## Proteome of human HEK293T cells with or without a K19–FKBP12(F36V) KRAS-degrader fusion, treated with DMSO or dTAGV-1

HEK293T cells, either parental or expressing K19 fused to the FKBP12(F36V) degron tag, were treated with DMSO or 10 µM dTAGV-1 for 24 h. K19 is a KRAS-binding module. dTAGV-1 is a bifunctional degrader that links FKBP12(F36V) to the VHL E3 ubiquitin ligase, so the fusion and any KRAS it holds should be targeted for proteasomal degradation. Parental cells given dTAGV-1 control for effects of the compound itself.

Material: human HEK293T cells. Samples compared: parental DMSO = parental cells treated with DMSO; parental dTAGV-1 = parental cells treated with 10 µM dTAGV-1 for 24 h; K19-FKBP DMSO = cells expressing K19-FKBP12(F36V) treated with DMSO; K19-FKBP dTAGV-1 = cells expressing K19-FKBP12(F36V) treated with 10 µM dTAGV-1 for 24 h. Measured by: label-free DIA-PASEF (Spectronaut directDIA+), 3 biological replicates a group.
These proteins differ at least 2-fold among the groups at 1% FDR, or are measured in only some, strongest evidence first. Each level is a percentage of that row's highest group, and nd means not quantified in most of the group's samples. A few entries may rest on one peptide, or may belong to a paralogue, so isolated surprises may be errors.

ANXA1 (Annexin A1)	parental DMSO = 17, parental dTAGV-1 = 15, K19-FKBP DMSO = 100, K19-FKBP dTAGV-1 = 77
GPR50 (Melatonin-related receptor)	parental DMSO = 16, parental dTAGV-1 = 14, K19-FKBP DMSO = 100, K19-FKBP dTAGV-1 = 94
KRAS (GTPase KRas)	parental DMSO = 44, parental dTAGV-1 = 46, K19-FKBP DMSO = 100, K19-FKBP dTAGV-1 = 32
PHLDA2 (Pleckstrin homology-like domain family A member 2)	parental DMSO = 24, parental dTAGV-1 = 22, K19-FKBP DMSO = 100, K19-FKBP dTAGV-1 = 62
SPRY2 (Protein sprouty homolog 2)	parental DMSO = 19, parental dTAGV-1 = 16, K19-FKBP DMSO = 100, K19-FKBP dTAGV-1 = 32
EMILIN2 (EMILIN-2)	parental DMSO = 34, parental dTAGV-1 = 25, K19-FKBP DMSO = 100, K19-FKBP dTAGV-1 = 57
APOBEC3B (DNA dC->dU-editing enzyme APOBEC-3B)	parental DMSO = 40, parental dTAGV-1 = 40, K19-FKBP DMSO = 100, K19-FKBP dTAGV-1 = 97
UPP1 (Uridine phosphorylase 1)	parental DMSO = 38, parental dTAGV-1 = 41, K19-FKBP DMSO = 100, K19-FKBP dTAGV-1 = 87
TIMP1 (Metalloproteinase inhibitor 1)	parental DMSO = 28, parental dTAGV-1 = 30, K19-FKBP DMSO = 98, K19-FKBP dTAGV-1 = 100
EPHA2 (Ephrin type-A receptor 2)	parental DMSO = 50, parental dTAGV-1 = 43, K19-FKBP DMSO = 100, K19-FKBP dTAGV-1 = 72
FKBP1B (Peptidyl-prolyl cis-trans isomerase FKBP1B)	parental DMSO = 100, parental dTAGV-1 = 31, K19-FKBP DMSO = 71, K19-FKBP dTAGV-1 = 51
KRT8 (Keratin, type II cytoskeletal 8)	parental DMSO = 36, parental dTAGV-1 = 41, K19-FKBP DMSO = 100, K19-FKBP dTAGV-1 = 98
CCN2 (CCN family member 2)	parental DMSO = 27, parental dTAGV-1 = 44, K19-FKBP DMSO = 100, K19-FKBP dTAGV-1 = 85
KRT18 (Keratin, type I cytoskeletal 18)	parental DMSO = 45, parental dTAGV-1 = 45, K19-FKBP DMSO = 100, K19-FKBP dTAGV-1 = 97
MOB1A (MOB kinase activator 1A)	parental DMSO = 100, parental dTAGV-1 = 30, K19-FKBP DMSO = 38, K19-FKBP dTAGV-1 = 20
TGFB1 (Transforming growth factor beta-1 proprotein)	parental DMSO = 52, parental dTAGV-1 = 49, K19-FKBP DMSO = 98, K19-FKBP dTAGV-1 = 100
GLS2 (Glutaminase liver isoform, mitochondrial)	parental DMSO = 36, parental dTAGV-1 = 25, K19-FKBP DMSO = 88, K19-FKBP dTAGV-1 = 100
MDK (Midkine)	parental DMSO = 46, parental dTAGV-1 = 40, K19-FKBP DMSO = 100, K19-FKBP dTAGV-1 = 88
ACVR1B (Activin receptor type-1B)	parental DMSO = 46, parental dTAGV-1 = 46, K19-FKBP DMSO = 100, K19-FKBP dTAGV-1 = 49
GNG12 (Guanine nucleotide-binding protein G(I)/G(S)/G(O) subunit gamma-12)	parental DMSO = 48, parental dTAGV-1 = 41, K19-FKBP DMSO = 100, K19-FKBP dTAGV-1 = 64
SELENOH (Selenoprotein H)	parental DMSO = 38, parental dTAGV-1 = 43, K19-FKBP DMSO = 100, K19-FKBP dTAGV-1 = 94
PMAIP1 (Phorbol-12-myristate-13-acetate-induced protein 1)	parental DMSO = 35, parental dTAGV-1 = 39, K19-FKBP DMSO = 100, K19-FKBP dTAGV-1 = 67
IL18 (Interleukin-18)	parental DMSO = 42, parental dTAGV-1 = 34, K19-FKBP DMSO = 100, K19-FKBP dTAGV-1 = 82
STAT4 (Signal transducer and activator of transcription 4)	parental DMSO = 100, parental dTAGV-1 = 73, K19-FKBP DMSO = 33, K19-FKBP dTAGV-1 = 63
SPRED2 (Sprouty-related, EVH1 domain-containing protein 2)	parental DMSO = 28, parental dTAGV-1 = 40, K19-FKBP DMSO = 100, K19-FKBP dTAGV-1 = 55
SPRED1 (Sprouty-related, EVH1 domain-containing protein 1)	parental DMSO = 31, parental dTAGV-1 = 39, K19-FKBP DMSO = 100, K19-FKBP dTAGV-1 = 44
ALDH1A1 (Aldehyde dehydrogenase 1A1)	parental DMSO = 100, parental dTAGV-1 = 98, K19-FKBP DMSO = 47, K19-FKBP dTAGV-1 = 51
S100A11 (Protein S100-A11)	parental DMSO = 55, parental dTAGV-1 = 48, K19-FKBP DMSO = 100, K19-FKBP dTAGV-1 = 82
SLC8A1 (Sodium/calcium exchanger 1)	parental DMSO = 100, parental dTAGV-1 = 87, K19-FKBP DMSO = 36, K19-FKBP dTAGV-1 = 43
SYP (Synaptophysin)	parental DMSO = 100, parental dTAGV-1 = 100, K19-FKBP DMSO = 47, K19-FKBP dTAGV-1 = 52
SHISA2 (Protein shisa-2 homolog)	parental DMSO = 50, parental dTAGV-1 = 49, K19-FKBP DMSO = 100, K19-FKBP dTAGV-1 = 69
SHROOM2 (Protein Shroom2)	parental DMSO = 46, parental dTAGV-1 = 50, K19-FKBP DMSO = 100, K19-FKBP dTAGV-1 = 79
MRAS (Ras-related protein M-Ras)	parental DMSO = 51, parental dTAGV-1 = 44, K19-FKBP DMSO = 100, K19-FKBP dTAGV-1 = 66
NRXN3 (Neurexin-3)	parental DMSO = 100, parental dTAGV-1 = 94, K19-FKBP DMSO = 53, K19-FKBP dTAGV-1 = 50
OPN3 (Opsin-3)	parental DMSO = 78, parental dTAGV-1 = 100, K19-FKBP DMSO = 81, K19-FKBP dTAGV-1 = 40
PDE3A (cGMP-inhibited 3',5'-cyclic phosphodiesterase 3A)	parental DMSO = 100, parental dTAGV-1 = 83, K19-FKBP DMSO = 39, K19-FKBP dTAGV-1 = 50
ACVR1 (Activin receptor type-1)	parental DMSO = 52, parental dTAGV-1 = 48, K19-FKBP DMSO = 100, K19-FKBP dTAGV-1 = 55
IGFBP5 (Insulin-like growth factor-binding protein 5)	parental DMSO = 99, parental dTAGV-1 = 100, K19-FKBP DMSO = 47, K19-FKBP dTAGV-1 = 55
UBASH3B (Ubiquitin-associated and SH3 domain-containing protein B)	parental DMSO = 60, parental dTAGV-1 = 42, K19-FKBP DMSO = 100, K19-FKBP dTAGV-1 = 71
S100A10 (Protein S100-A10)	parental DMSO = 67, parental dTAGV-1 = 41, K19-FKBP DMSO = 94, K19-FKBP dTAGV-1 = 100
SULT1A3/SULT1A4 (Sulfotransferase 1A3)	parental DMSO = 56, parental dTAGV-1 = 45, K19-FKBP DMSO = 87, K19-FKBP dTAGV-1 = 100
CCND1 (G1/S-specific cyclin-D1)	parental DMSO = 47, parental dTAGV-1 = 42, K19-FKBP DMSO = 100, K19-FKBP dTAGV-1 = 59
FGF12/FGF13 (Fibroblast growth factor 12)	parental DMSO = 100, parental dTAGV-1 = 54, K19-FKBP DMSO = 44, K19-FKBP dTAGV-1 = 51
CD44 (CD44 antigen)	parental DMSO = 43, parental dTAGV-1 = 46, K19-FKBP DMSO = 100, K19-FKBP dTAGV-1 = 95
LGALS3BP (Galectin-3-binding protein)	parental DMSO = 100, parental dTAGV-1 = 92, K19-FKBP DMSO = 48, K19-FKBP dTAGV-1 = 48
SCIN (Scinderin)	parental DMSO = 100, parental dTAGV-1 = 86, K19-FKBP DMSO = 46, K19-FKBP dTAGV-1 = 58

KRAS is highest in fusion-expressing cells given DMSO and falls below the parental level after dTAGV-1. The RAS–MAPK target genes SPRY2, SPRED1, SPRED2, PHLDA2 and EPHA2 likewise peak in fusion-expressing cells given DMSO and fall after dTAGV-1, though they stay above parental levels, consistent with signalling through the stabilised KRAS. Other differences between the fusion-expressing line and parental cells, such as APOBEC3B, KRT8, KRT18 and GPR50, stay high after dTAGV-1 and probably reflect the engineered line rather than KRAS.